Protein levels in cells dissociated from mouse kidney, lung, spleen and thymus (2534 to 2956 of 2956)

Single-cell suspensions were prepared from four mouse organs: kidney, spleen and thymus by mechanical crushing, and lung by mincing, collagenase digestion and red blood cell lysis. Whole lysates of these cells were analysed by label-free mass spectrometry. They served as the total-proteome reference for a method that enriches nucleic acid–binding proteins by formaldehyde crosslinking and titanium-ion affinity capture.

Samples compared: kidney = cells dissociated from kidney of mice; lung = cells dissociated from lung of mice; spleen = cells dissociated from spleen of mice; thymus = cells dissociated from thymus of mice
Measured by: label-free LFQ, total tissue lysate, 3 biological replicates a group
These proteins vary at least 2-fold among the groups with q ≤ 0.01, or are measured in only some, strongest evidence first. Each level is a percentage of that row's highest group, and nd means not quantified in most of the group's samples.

Gene	Name	kidney	lung	spleen	thymus
Dok3	Docking protein 3	nd	46	100	nd
Prpsap2	Phosphoribosyl pyrophosphate synthase-associated protein 2	nd	nd	100	70
Tcerg1	Transcription elongation regulator 1	nd	51	92	100
Gna11	Guanine nucleotide-binding protein subunit alpha-11	52	100	nd	nd
Pxn	Paxillin	nd	69	44	100
Sumo2	Small ubiquitin-related modifier 2	nd	46	100	54
Srprb	Signal recognition particle receptor subunit beta	nd	43	100	99
Ndufv3	NADH dehydrogenase [ubiquinone] flavoprotein 3, mitochondrial	100	45	nd	nd
Rab35	Ras-related protein Rab-35	100	53	52	47
Csnk1a1	Casein kinase I isoform alpha	nd	50	65	100
Gbp2	Guanylate-binding protein 2	nd	51	100	65
Eno3	Beta-enolase	nd	nd	100	45
Marcksl1	MARCKS-related protein	nd	nd	44	100
Saal1	Protein SAAL1	nd	nd	49	100
Snap29	Synaptosomal-associated protein 29	nd	55	100	71
Nup214	Nuclear pore complex protein Nup214	nd	55	48	100
Fmo1	Flavin-containing monooxygenase 1	100	58	nd	nd
Trabd	TraB domain-containing protein	100	nd	48	nd
Tmem63a	Mechanosensitive cation channel TMEM63A	nd	100	50	nd
Prune1	Exopolyphosphatase PRUNE1	nd	100	47	91
Cpsf1	Cleavage and polyadenylation specificity factor subunit 1	nd	nd	100	43
Eif4e3	Eukaryotic translation initiation factor 4E type 3	nd	nd	42	100
Fars2	Phenylalanine--tRNA ligase, mitochondrial	100	50	nd	nd
Ube2e1	Ubiquitin-conjugating enzyme E2 E1	nd	nd	44	100
Gabpb1	GA-binding protein subunit beta-1	nd	nd	53	100
Zmiz1	Zinc finger MIZ domain-containing protein 1	nd	nd	48	100
Cast	Calpastatin	nd	52	100	85
Atp6v0a1	V-type proton ATPase 116 kDa subunit a 1	nd	100	48	nd
Ripk3	Receptor-interacting serine/threonine-protein kinase 3	nd	nd	57	100
Paxx	Protein PAXX	nd	nd	100	47
Mtpap	Poly(A) RNA polymerase, mitochondrial	100	47	46	nd
Selenof	Selenoprotein F	46	81	100	nd
Srsf6	Serine/arginine-rich splicing factor 6	nd	100	81	45
Ebp	3-beta-hydroxysteroid-Delta(8),Delta(7)-isomerase	55	nd	nd	100
Dhrs7	Dehydrogenase/reductase SDR family member 7	nd	100	47	nd
Syf2	Pre-mRNA-splicing factor SYF2	nd	nd	47	100
Xdh	Xanthine dehydrogenase/oxidase	nd	100	49	nd
Dpep1	Dipeptidase 1	100	56	nd	nd
Htt	Huntingtin	100	nd	55	nd
Bud23	18S rRNA (guanine-N(7))-methyltransferase	nd	nd	50	100
Twf2	Twinfilin-2	nd	64	100	84
Puf60	Poly(U)-binding-splicing factor PUF60	nd	nd	67	100
Fdx1	Adrenodoxin, mitochondrial	100	49	nd	nd
RtcA	RNA 3'-terminal phosphate cyclase	nd	nd	100	60
Herc4	Probable E3 ubiquitin-protein ligase HERC4	nd	nd	100	42
Crk	Adapter molecule crk	77	100	49	51
Arpc5l	Actin-related protein 2/3 complex subunit 5-like protein	nd	nd	100	45
Seh1l	Nucleoporin SEH1	nd	nd	47	100
Camk1d	Calcium/calmodulin-dependent protein kinase type 1D	nd	nd	60	100
Copz1	Coatomer subunit zeta-1	nd	85	100	49
Thyn1	Thymocyte nuclear protein 1	nd	nd	48	100
Sike1	Suppressor of IKBKE 1	46	nd	100	66
Q6PIU9	Uncharacterized protein FLJ45252 homolog	nd	nd	47	100
Lsm6	U6 snRNA-associated Sm-like protein LSm6	nd	48	100	85
Cystm1	Cysteine-rich and transmembrane domain-containing protein 1	55	100	nd	nd
Spn	Leukosialin	nd	61	55	100
Lancl2	LanC-like protein 2	nd	nd	64	100
Ppil1	Peptidyl-prolyl cis-trans isomerase-like 1	nd	nd	63	100
Setdb1	Histone-lysine N-methyltransferase SETDB1	nd	100	42	46
S100a6	Protein S100-A6	nd	100	56	nd
Yars1	Tyrosine--tRNA ligase, cytoplasmic	nd	nd	74	100
Yes1	Tyrosine-protein kinase Yes	100	55	nd	nd
Abcc3	ATP-binding cassette sub-family C member 3	100	61	nd	nd
Tsg101	Tumor susceptibility gene 101 protein	nd	86	50	100
Osgep	tRNA N6-adenosine threonylcarbamoyltransferase	nd	nd	100	70
Tbl1xr1	F-box-like/WD repeat-containing protein TBL1XR1	nd	nd	63	100
Dnm2	Dynamin-2	nd	65	79	100
Spag7	Sperm-associated antigen 7	nd	nd	54	100
Vta1	Vacuolar protein sorting-associated protein VTA1 homolog	nd	52	55	100
Igfbp7	Insulin-like growth factor-binding protein 7	100	57	nd	nd
Slco2a1	Solute carrier organic anion transporter family member 2A1	48	100	nd	nd
Map1s	Microtubule-associated protein 1S	nd	nd	72	100
Marcks	Myristoylated alanine-rich C-kinase substrate	nd	37	87	100
Atp11a	Phospholipid-transporting ATPase IH	100	55	nd	nd
Akap13	A-kinase anchor protein 13	nd	50	67	100
Tecpr1	Tectonin beta-propeller repeat-containing protein 1	nd	100	64	74
Snrpa1	U2 small nuclear ribonucleoprotein A'	nd	nd	76	100
Tnpo3	Transportin-3	nd	nd	60	100
Coq7	NADPH-dependent 3-demethoxyubiquinone 3-hydroxylase, mitochondrial	100	49	nd	nd
Diaph1	Protein diaphanous homolog 1	nd	76	100	69
Micos13	MICOS complex subunit MIC13	53	100	nd	nd
Rgs10	Regulator of G-protein signaling 10	nd	61	100	67
App	Amyloid-beta precursor protein	60	100	nd	nd
Xrcc5	X-ray repair cross-complementing protein 5	nd	nd	100	69
Ppp1r8	Nuclear inhibitor of protein phosphatase 1	nd	nd	81	100
Ndufb2	NADH dehydrogenase [ubiquinone] 1 beta subcomplex subunit 2, mitochondrial	100	66	nd	nd
Xpo7	Exportin-7	nd	nd	66	100
Huwe1	E3 ubiquitin-protein ligase HUWE1	nd	nd	100	69
Aprt	Adenine phosphoribosyltransferase	nd	77	100	66
Lancl1	Glutathione S-transferase LANCL1	nd	nd	76	100
Ace	Angiotensin-converting enzyme	78	100	nd	nd
Tes	Testin	nd	nd	100	72
Ogt	UDP-N-acetylglucosamine--peptide N-acetylglucosaminyltransferase 110 kDa subunit	nd	nd	67	100
Uba6	Ubiquitin-like modifier-activating enzyme 6	nd	nd	100	75
F13a1	Coagulation factor XIII A chain	nd	74	52	100
Apobec3	DNA dC->dU-editing enzyme APOBEC-3	nd	nd	100	65
Lrrfip1	Leucine-rich repeat flightless-interacting protein 1	nd	100	85	66
Rexo2	Oligoribonuclease, mitochondrial	nd	100	69	nd
Cd38	ADP-ribosyl cyclase/cyclic ADP-ribose hydrolase 1	nd	70	100	nd
Hspa14	Heat shock 70 kDa protein 14	nd	nd	71	100
Crip1	Cysteine-rich protein 1	nd	63	88	100
Actl6a	Actin-like protein 6A	nd	nd	83	100
Nudt16	U8 snoRNA-decapping enzyme	nd	nd	100	73
Pak2	Serine/threonine-protein kinase PAK 2	nd	74	76	100
Gnai1	Guanine nucleotide-binding protein G(i) subunit alpha-1	100	64	nd	nd
Akap8	A-kinase anchor protein 8	nd	nd	65	100
Mapre1	Microtubule-associated protein RP/EB family member 1	nd	70	86	100
Scamp1	Secretory carrier-associated membrane protein 1	69	100	nd	nd
Gpm6a	Neuronal membrane glycoprotein M6-a	100	75	nd	nd
Cwf19l1	CWF19-like protein 1	nd	nd	100	80
Casp1	Caspase-1	nd	68	100	nd
Pals1	Protein PALS1	100	65	nd	nd
Ecsit	Evolutionarily conserved signaling intermediate in Toll pathway, mitochondrial	100	59	nd	nd
Ugt1a6	UDP-glucuronosyltransferase 1A6	81	100	nd	nd
Rnmt	mRNA cap guanine-N(7) methyltransferase	nd	nd	74	100
Ubxn1	UBX domain-containing protein 1	nd	nd	75	100
Eif5b	Eukaryotic translation initiation factor 5B	nd	nd	86	100
Coa3	Cytochrome c oxidase assembly factor 3 homolog, mitochondrial	100	74	nd	nd
Pcif1	mRNA (2'-O-methyladenosine-N(6)-)-methyltransferase	nd	nd	100	74
Slc25a35	Solute carrier family 25 member 35	100	77	nd	nd
Hmgcs2	Hydroxymethylglutaryl-CoA synthase, mitochondrial	100	74	nd	nd
Exosc10	Exosome complex component 10	nd	nd	100	89
Irag2	Inositol 1,4,5-triphosphate receptor associated 2	nd	nd	62	100
Sh3bp1	SH3 domain-binding protein 1	nd	nd	100	78
Apbb1ip	Amyloid beta A4 precursor protein-binding family B member 1-interacting protein	nd	95	100	75
Ptprz1	Receptor-type tyrosine-protein phosphatase zeta	100	68	nd	nd
Smpdl3a	Cyclic GMP-AMP phosphodiesterase SMPDL3A	70	100	nd	nd
Cybb	NADPH oxidase 2	nd	89	100	nd
Ncf2	Neutrophil cytosol factor 2	nd	84	100	nd
Smap	Small acidic protein	nd	nd	78	100
Ddx39a	ATP-dependent RNA helicase DDX39A	nd	nd	93	100
Hexa	Beta-hexosaminidase subunit alpha	nd	100	80	nd
Gcn1	Stalled ribosome sensor GCN1	nd	nd	100	78
Actbl2	Beta-actin-like protein 2	nd	nd	78	100
Cnot1	CCR4-NOT transcription complex subunit 1	nd	nd	85	100
Drg1	Developmentally-regulated GTP-binding protein 1	nd	nd	85	100
Flii	Protein flightless-1 homolog	nd	100	91	78
Khdrbs1	KH domain-containing, RNA-binding, signal transduction-associated protein 1	nd	90	100	74
Prdm16	Histone-lysine N-methyltransferase PRDM16	nd	nd	86	100
Tsr1	Pre-rRNA-processing protein TSR1 homolog	nd	nd	100	86
Tpm1	Tropomyosin alpha-1 chain	nd	83	100	94
Sms	Spermine synthase	nd	nd	100	86
Ces1d	Carboxylesterase 1D	79	100	nd	nd
Casp8	Caspase-8	nd	86	100	98
Ctnnbl1	Beta-catenin-like protein 1	nd	nd	100	94
Mocs3	Adenylyltransferase and sulfurtransferase MOCS3	nd	nd	89	100
Rad23b	UV excision repair protein RAD23 homolog B	nd	82	100	99
Tmsb10	Thymosin beta-10	nd	89	100	nd
Gsta3	Glutathione S-transferase A3	88	100	nd	nd
Myo1g	Unconventional myosin-Ig	nd	nd	98	100
Trmt112	Multifunctional methyltransferase subunit TRM112-like protein	nd	nd	95	100
Epcam	Epithelial cell adhesion molecule	100	92	nd	nd
Dis3	Exosome complex exonuclease RRP44	nd	nd	100	92
Pafah1b2	Platelet-activating factor acetylhydrolase IB subunit alpha2	nd	97	91	100
Zc3h18	Zinc finger CCCH domain-containing protein 18	nd	nd	89	100
Fmo5	Flavin-containing monooxygenase 5	100	99	91	nd
Prpf31	U4/U6 small nuclear ribonucleoprotein Prp31	nd	nd	98	100
Abracl	Costars family protein ABRACL	nd	nd	100	94
Ncbp1	Nuclear cap-binding protein subunit 1	nd	nd	94	100
Armt1	Damage-control phosphatase ARMT1	nd	nd	100	95
Dnajc8	DnaJ homolog subfamily C member 8	nd	nd	100	98
Acap1	Arf-GAP with coiled-coil, ANK repeat and PH domain-containing protein 1	nd	nd	100	97
Cyp2b19	Cytochrome P450 2B19	nd	100	nd	nd
Chrnb4	Neuronal acetylcholine receptor subunit beta-4	100	nd	nd	nd
Tmem126a	Transmembrane protein 126A	100	nd	nd	nd
Fam151a	Protein FAM151A	100	nd	nd	nd
Acaa1b	3-ketoacyl-CoA thiolase B, peroxisomal	100	nd	nd	nd
Cav2	Caveolin-2	nd	100	nd	nd
Cda	Cytidine deaminase	100	nd	nd	nd
Ca12	Carbonic anhydrase 12	100	nd	nd	nd
Aqp5	Aquaporin-5	nd	100	nd	nd
Slc5a8	Sodium-coupled monocarboxylate transporter 1	100	nd	nd	nd
Mrrf	Ribosome-recycling factor, mitochondrial	100	nd	nd	nd
Wfdc2	WAP four-disulfide core domain protein 2	nd	100	nd	nd
Slc7a7	Y+L amino acid transporter 1	100	nd	nd	nd
Gp1bb	Platelet glycoprotein Ib beta chain	nd	100	nd	nd
Gp9	Platelet glycoprotein IX	nd	100	nd	nd
Apoc3	Apolipoprotein C-III	nd	100	nd	nd
Lamp3	Lysosome-associated membrane glycoprotein 3	nd	100	nd	nd
Myl9	Myosin regulatory light polypeptide 9	nd	100	nd	nd
Tspan7	Tetraspanin-7	nd	100	nd	nd
Cmklr1	Chemerin-like receptor 1	nd	100	nd	nd
Chia	Acidic mammalian chitinase	nd	100	nd	nd
Sftpc	Surfactant protein C	nd	100	nd	nd
Tnfaip8l2	Tumor necrosis factor alpha-induced protein 8-like protein 2	nd	nd	100	nd
Eci3	Enoyl-CoA delta isomerase 3, peroxisomal	100	nd	nd	nd
Apoc1	Apolipoprotein C-I	nd	100	nd	nd
Mal2	Protein MAL2	nd	100	nd	nd
Tmigd1	Transmembrane and immunoglobulin domain-containing protein 1	100	nd	nd	nd
Sidt2	SID1 transmembrane family member 2	nd	100	nd	nd
Ramp2	Receptor activity-modifying protein 2	nd	100	nd	nd
Sdhd	Succinate dehydrogenase [ubiquinone] cytochrome b small subunit, mitochondrial	100	nd	nd	nd
Slc22a2	Solute carrier family 22 member 2	100	nd	nd	nd
Ndufa3	NADH dehydrogenase [ubiquinone] 1 alpha subcomplex subunit 3	100	nd	nd	nd
Slc5a10	Sodium/mannose cotransporter SLC5A10	100	nd	nd	nd
Fxyd2	Sodium/potassium-transporting ATPase subunit gamma	100	nd	nd	nd
Gstt3	Glutathione S-transferase theta-3	100	nd	nd	nd
Plscr1	Phospholipid scramblase 1	nd	100	nd	nd
Slc67a1	Solute carrier family 22 member 18	100	nd	nd	nd
Cubn	Cubilin	100	nd	nd	nd
Cyp2j5	Cytochrome P450 2J5	100	nd	nd	nd
Tjp2	Tight junction protein 2	nd	100	nd	nd
H1-0	Histone H1.0	100	nd	nd	nd
Phyh	Phytanoyl-CoA dioxygenase, peroxisomal	100	nd	nd	nd
Myl4	Myosin light chain 4	nd	nd	100	nd
Arpp21	cAMP-regulated phosphoprotein 21	nd	nd	nd	100
Bckdk	Branched-chain alpha-ketoacid dehydrogenase kinase	100	nd	nd	nd
Selp	P-selectin	nd	100	nd	nd
Cyp4a10	Cytochrome P450 4A10	100	nd	nd	nd
Endou	Uridylate-specific endoribonuclease	nd	nd	nd	100
Cd34	Hematopoietic progenitor cell antigen CD34	nd	100	nd	nd
Enpp3	Ectonucleotide pyrophosphatase/phosphodiesterase family member 3	100	nd	nd	nd
Nt5e	5'-nucleotidase	nd	100	nd	nd
Pbld1	Phenazine biosynthesis-like domain-containing protein 1	100	nd	nd	nd
Acox2	Peroxisomal acyl-coenzyme A oxidase 2	100	nd	nd	nd
Lama4	Laminin subunit alpha-4	nd	100	nd	nd
Ephx2	Bifunctional epoxide hydrolase 2	100	nd	nd	nd
Pck1	Phosphoenolpyruvate carboxykinase, cytosolic [GTP]	100	nd	nd	nd
Keg1	Glycine N-acyltransferase-like protein Keg1	100	nd	nd	nd
Ggt1	Glutathione hydrolase 1 proenzyme	100	nd	nd	nd
Mep1b	Meprin A subunit beta	100	nd	nd	nd
Pah	Phenylalanine-4-hydroxylase	100	nd	nd	nd
Pipox	Peroxisomal sarcosine oxidase	100	nd	nd	nd
Gpt2	Alanine aminotransferase 2	100	nd	nd	nd
Acot12	Acetyl-coenzyme A thioesterase	100	nd	nd	nd
Abcc2	ATP-binding cassette sub-family C member 2	100	nd	nd	nd
Fmo4	Dimethylaniline monooxygenase [N-oxide-forming] 4	100	nd	nd	nd
Ace2	Angiotensin-converting enzyme 2	100	nd	nd	nd
Slc12a1	Solute carrier family 12 member 1	100	nd	nd	nd
Alpl	Alkaline phosphatase, tissue-nonspecific isozyme	100	nd	nd	nd
Akap5	A-kinase anchor protein 5	nd	100	nd	nd
Glyctk	Glycerate kinase	100	nd	nd	nd
Hsd11b2	11-beta-hydroxysteroid dehydrogenase type 2	100	nd	nd	nd
Gsta2	Glutathione S-transferase A2	100	nd	nd	nd
Slc22a8	Organic anion transporter 3	100	nd	nd	nd
Ugt1a2	UDP-glucuronosyltransferase 1-2	100	nd	nd	nd
Ece1	Endothelin-converting enzyme 1	nd	100	nd	nd
Miox	Inositol oxygenase	100	nd	nd	nd
Slc4a4	Electrogenic sodium bicarbonate cotransporter 1	100	nd	nd	nd
Acsm5	Acyl-coenzyme A synthetase ACSM5, mitochondrial	100	nd	nd	nd
Ank3	Ankyrin-3	100	nd	nd	nd
Agxt2	Alanine--glyoxylate aminotransferase 2, mitochondrial	100	nd	nd	nd
Srl	Sarcalumenin	nd	100	nd	nd
Aadat	Kynurenine/alpha-aminoadipate aminotransferase, mitochondrial	100	nd	nd	nd
Fmo3	Flavin-containing monooxygenase 3	nd	100	nd	nd
Amy2a5	Pancreatic alpha-amylase 2a5	nd	nd	100	nd
Hykk	Hydroxylysine kinase	100	nd	nd	nd
Gp1ba	Platelet glycoprotein Ib alpha chain	nd	100	nd	nd
Adgrf5	Adhesion G protein-coupled receptor F5	nd	100	nd	nd
Mup6/Mup11/Mup18/…	Major urinary protein 6	100	nd	nd	nd
Ptgis	Prostacyclin synthase	nd	100	nd	nd
Me3	NADP-dependent malic enzyme, mitochondrial	100	nd	nd	nd
Slc23a1	Solute carrier family 23 member 1	100	nd	nd	nd
Cdk5rap2	CDK5 regulatory subunit-associated protein 2	nd	nd	100	nd
Hsd3b4	NADPH-dependent 3-keto-steroid reductase Hsd3b4	100	nd	nd	nd
Sort1	Sortilin	nd	100	nd	nd
Umod	Uromodulin	100	nd	nd	nd
Adgrg1	Adhesion G-protein coupled receptor G1	nd	100	nd	nd
Acad11	Acyl-CoA dehydrogenase family member 11	100	nd	nd	nd
Cavin2	Caveolae-associated protein 2	nd	100	nd	nd
Dntt	DNA nucleotidylexotransferase	nd	nd	nd	100
Hspa12b	Heat shock 70 kDa protein 12B	nd	100	nd	nd
Cemip2	Cell surface hyaluronidase	nd	100	nd	nd
Ppm1h	Protein phosphatase 1H	nd	nd	nd	100
Hacl1	2-hydroxyacyl-CoA lyase 1	100	nd	nd	nd
Fbp1	Fructose-1,6-bisphosphatase 1	100	nd	nd	nd
Sult1d1	Sulfotransferase 1 family member D1	100	nd	nd	nd
Pter	N-acetyltaurine hydrolase	100	nd	nd	nd
Aldh8a1	2-aminomuconic semialdehyde dehydrogenase	100	nd	nd	nd
Slc12a3	Solute carrier family 12 member 3	100	nd	nd	nd
Alox5	Polyunsaturated fatty acid 5-lipoxygenase	nd	100	nd	nd
Cdh16	Cadherin-16	100	nd	nd	nd
Amt	Aminomethyltransferase, mitochondrial	100	nd	nd	nd
Prodh2	Hydroxyproline dehydrogenase	100	nd	nd	nd
Slc3a1	Amino acid transporter heavy chain SLC3A1	100	nd	nd	nd
Sugct	Succinyl-CoA:glutarate CoA-transferase	100	nd	nd	nd
Slc22a12	Solute carrier family 22 member 12	100	nd	nd	nd
Slc5a2	Sodium/glucose cotransporter 2	100	nd	nd	nd
Fermt2	Fermitin family homolog 2	nd	100	nd	nd
Mpp2	MAGUK p55 subfamily member 2	nd	100	nd	nd
Dhtkd1	2-oxoadipate dehydrogenase complex component E1	100	nd	nd	nd
Aadac	Arylacetamide deacetylase	100	nd	nd	nd
Cyp2d26	Cytochrome P450 2D26	100	nd	nd	nd
Siglec1	Sialoadhesin	nd	100	nd	nd
Hgd	Homogentisate 1,2-dioxygenase	100	nd	nd	nd
Rdh16/Rdh7	Retinol dehydrogenase 16	100	nd	nd	nd
Slc25a42	Mitochondrial coenzyme A transporter SLC25A42	100	nd	nd	nd
Sftpb	Pulmonary surfactant-associated protein B	nd	100	nd	nd
Chi3l1	Chitinase-3-like protein 1	nd	100	nd	nd
Nars2	Asparaginyl-tRNA synthetase	100	nd	nd	nd
Hoga1	4-hydroxy-2-oxoglutarate aldolase, mitochondrial	100	nd	nd	nd
Mep1a	Meprin A subunit alpha	100	nd	nd	nd
Cyp2b10	Cytochrome P450 2B10	nd	100	nd	nd
Cpt1b	Carnitine O-palmitoyltransferase 1, muscle isoform	100	nd	nd	nd
Thnsl2	Threonine synthase-like 2	100	nd	nd	nd
Rrm2	Ribonucleoside-diphosphate reductase subunit M2	nd	nd	nd	100
Sorbs3	Vinexin	nd	100	nd	nd
Mcam	Cell surface glycoprotein MUC18	nd	100	nd	nd
Cxadr	Coxsackievirus and adenovirus receptor homolog	nd	100	nd	nd
Itga2	Integrin alpha-2	nd	100	nd	nd
Cyp4a14	Cytochrome P450 4A14	100	nd	nd	nd
Akr1c21	Aldo-keto reductase family 1 member C21	100	nd	nd	nd
Pde5a	cGMP-specific 3',5'-cyclic phosphodiesterase	nd	100	nd	nd
Dag1	Dystroglycan 1	nd	100	nd	nd
Glyat	Glycine N-acyltransferase	100	nd	nd	nd
Folh1	Glutamate carboxypeptidase 2	100	nd	nd	nd
Krt18	Keratin, type I cytoskeletal 18	nd	100	nd	nd
Src	Proto-oncogene tyrosine-protein kinase Src	nd	100	nd	nd
Ptk7	Inactive tyrosine-protein kinase 7	nd	100	nd	nd
Me1	NADP-dependent malic enzyme	100	nd	nd	nd
Xylb	Xylulose kinase	100	nd	nd	nd
Cd93	Complement component C1q receptor	nd	100	nd	nd
Mttp	Microsomal triglyceride transfer protein large subunit	100	nd	nd	nd
Cdh5	Cadherin-5	nd	100	nd	nd
Slc13a3	Na(+)/dicarboxylate cotransporter 3	100	nd	nd	nd
Slc2a2	Solute carrier family 2, facilitated glucose transporter member 2	100	nd	nd	nd
Slc6a18	Sodium-dependent neutral amino acid transporter B(0)AT3	100	nd	nd	nd
Sparc	SPARC	nd	100	nd	nd
Hspb1	Heat shock protein beta-1	nd	100	nd	nd
Slc7a8	Large neutral amino acids transporter small subunit 2	100	nd	nd	nd
Cdhr5	Cadherin-related family member 5	100	nd	nd	nd
Ren1/Ren2	Renin-1	100	nd	nd	nd
Pcbd1	Pterin-4-alpha-carbinolamine dehydratase	100	nd	nd	nd
Slc47a1	Multidrug and toxin extrusion protein 1	100	nd	nd	nd
Cav1	Caveolin-1	nd	100	nd	nd
Pon1	Serum paraoxonase/arylesterase 1	nd	100	nd	nd
Casr	Extracellular calcium-sensing receptor	100	nd	nd	nd
Nat8f1	N-acetyltransferase 8F1	100	nd	nd	nd
Ca5b	Carbonic anhydrase 5B, mitochondrial	100	nd	nd	nd
Surf1	Surfeit locus protein 1	100	nd	nd	nd
Calcrl	Calcitonin gene-related peptide type 1 receptor	nd	100	nd	nd
Pdzk1	Na(+)/H(+) exchange regulatory cofactor NHE-RF3	100	nd	nd	nd
Prx	Periaxin	nd	100	nd	nd
Hspg2	Basement membrane-specific heparan sulfate proteoglycan core protein	nd	100	nd	nd
Gldc	Glycine dehydrogenase (decarboxylating), mitochondrial	100	nd	nd	nd
Myh11	Myosin-11	nd	100	nd	nd
Hip1r	Huntingtin-interacting protein 1-related protein	nd	nd	100	nd
Dmgdh	Dimethylglycine dehydrogenase, mitochondrial	100	nd	nd	nd
F5	Coagulation factor V	nd	100	nd	nd
Tcn2	Transcobalamin-2	100	nd	nd	nd
Sec14l2	SEC14-like protein 2	nd	100	nd	nd
Inpp5a	Inositol polyphosphate-5-phosphatase A	nd	100	nd	nd
Gprc5a	Retinoic acid-induced protein 3	nd	100	nd	nd
Mrpl49	Large ribosomal subunit protein mL49	100	nd	nd	nd
Coq4	Ubiquinone biosynthesis protein COQ4 homolog, mitochondrial	100	nd	nd	nd
Pltp	Phospholipid transfer protein	nd	100	nd	nd
Slc22a7	Solute carrier family 22 member 7	100	nd	nd	nd
Cd37	Leukocyte antigen CD37	nd	nd	100	nd
Qprt	Nicotinate-nucleotide pyrophosphorylase [carboxylating]	100	nd	nd	nd
Slc6a14	Sodium- and chloride-dependent neutral and basic amino acid transporter B(0+)	nd	100	nd	nd
Tppp3	Tubulin polymerization-promoting protein family member 3	nd	100	nd	nd
Cadm1	Cell adhesion molecule 1	nd	100	nd	nd
Itgb6	Integrin beta-6	nd	100	nd	nd
Cldn18	Claudin-18	nd	100	nd	nd
Scgb1a1	Uteroglobin	nd	100	nd	nd
Folr1	Folate receptor alpha	100	nd	nd	nd
Ces1e	Carboxylesterase 1E	100	nd	nd	nd
Gpx3	Glutathione peroxidase 3	100	nd	nd	nd
P01881	Ig delta chain C region secreted form	nd	nd	100	nd
Slc27a2	Long-chain fatty acid transport protein 2	100	nd	nd	nd
Pafah2	Platelet-activating factor acetylhydrolase 2, cytoplasmic	100	nd	nd	nd
Hsd3b3	3 beta-hydroxysteroid dehydrogenase/Delta 5-->4-isomerase type 3	100	nd	nd	nd
Decr2	Peroxisomal 2,4-dienoyl-CoA reductase [(3E)-enoyl-CoA-producing]	100	nd	nd	nd
Gde1	Glycerophosphodiester phosphodiesterase 1	nd	100	nd	nd
Slc6a20b	Sodium- and chloride-dependent transporter XTRP3B	100	nd	nd	nd
Gp5	Platelet glycoprotein V	nd	100	nd	nd
Ube2c	Ubiquitin-conjugating enzyme E2 C	nd	nd	nd	100
Fggy	FGGY carbohydrate kinase domain-containing protein	100	nd	nd	nd
Prom1	Prominin-1	100	nd	nd	nd
Nmnat3	Nicotinamide/nicotinic acid mononucleotide adenylyltransferase 3	100	nd	nd	nd
Fabp1	Fatty acid-binding protein, liver	nd	100	nd	nd
Slc27a1	Long-chain fatty acid transport protein 1	100	nd	nd	nd
Itga8	Integrin alpha-8	nd	100	nd	nd
P3h2	Prolyl 3-hydroxylase 2	100	nd	nd	nd
Acmsd	2-amino-3-carboxymuconate-6-semialdehyde decarboxylase	100	nd	nd	nd
Slc26a1	Sulfate anion transporter 1	100	nd	nd	nd
Slc25a16	Solute carrier family 25 member 16	100	nd	nd	nd
Sfxn5	Sideroflexin-5	100	nd	nd	nd
Slc5a1	Sodium/glucose cotransporter 1	100	nd	nd	nd
Gstm5	Glutathione S-transferase Mu 5	100	nd	nd	nd
Cth	Cystathionine gamma-lyase	100	nd	nd	nd
Slc22a19	Solute carrier family 22 member 19	100	nd	nd	nd
Acot4	Peroxisomal succinyl-coenzyme A thioesterase	100	nd	nd	nd
Amn	Protein amnionless	100	nd	nd	nd
Bdh2	Dehydrogenase/reductase SDR family member 6	100	nd	nd	nd
Acy3	N-acyl-aromatic-L-amino acid amidohydrolase (carboxylate-forming)	100	nd	nd	nd
Sftpa1	Pulmonary surfactant-associated protein A	nd	100	nd	nd
Fhit	Bis(5'-adenosyl)-triphosphatase	100	nd	nd	nd
Cd180	CD180 antigen	nd	nd	100	nd
Myo1b	Unconventional myosin-Ib	nd	100	nd	nd
Acsm1	Acyl-coenzyme A synthetase ACSM1, mitochondrial	100	nd	nd	nd
Aldob	Fructose-bisphosphate aldolase B	100	nd	nd	nd
Bank1	B-cell scaffold protein with ankyrin repeats	nd	nd	100	nd
Slc44a3	Choline transporter-like protein 3	nd	100	nd	nd
Retsat	All-trans-retinol 13,14-reductase	100	nd	nd	nd
Atp2a1	Sarcoplasmic/endoplasmic reticulum calcium ATPase 1	nd	100	nd	nd
Slc8a1	Sodium/calcium exchanger 1	100	nd	nd	nd
Cyp2f2	Cytochrome P450 2F2	nd	100	nd	nd
Cd200	OX-2 membrane glycoprotein	nd	100	nd	nd
Myl7	Myosin regulatory light chain 2, atrial isoform	nd	100	nd	nd
Clec1b	C-type lectin domain family 1 member B	nd	100	nd	nd
Tyms	Thymidylate synthase	nd	nd	nd	100
Bpifb1	BPI fold-containing family B member 1	nd	100	nd	nd
Sult1c2	Sulfotransferase 1C2	100	nd	nd	nd
Ddc	Aromatic-L-amino-acid decarboxylase	100	nd	nd	nd
Nat8f3	N-acetyltransferase family 8 member 3	100	nd	nd	nd
Calb1	Calbindin	100	nd	nd	nd
Clcnkb	Chloride channel protein ClC-Kb	100	nd	nd	nd
Slc5a12	Sodium-coupled monocarboxylate transporter 2	100	nd	nd	nd
Acnat1	Acyl-coenzyme A amino acid N-acyltransferase 1	100	nd	nd	nd
Slc34a1	Sodium-dependent phosphate transport protein 2A	100	nd	nd	nd
Dao	D-amino-acid oxidase	100	nd	nd	nd
Tmt1b	Thiol S-methyltransferase TMT1B	100	nd	nd	nd
Ugt3a1	UDP-glucuronosyltransferase 3A1	100	nd	nd	nd
Slc22a6	Solute carrier family 22 member 6	100	nd	nd	nd
Mpig6b	Megakaryocyte and platelet inhibitory receptor G6b	nd	100	nd	nd
Slc6a19	Sodium-dependent neutral amino acid transporter B(0)AT1	100	nd	nd	nd
Thbd	Thrombomodulin	nd	100	nd	nd
Slc22a1	Solute carrier family 22 member 1	100	nd	nd	nd
Khk	Ketohexokinase	100	nd	nd	nd
Cltrn	Collectrin	100	nd	nd	nd
Rmnd1	Required for meiotic nuclear division protein 1 homolog	100	nd	nd	nd
Cldn5	Claudin-5	nd	100	nd	nd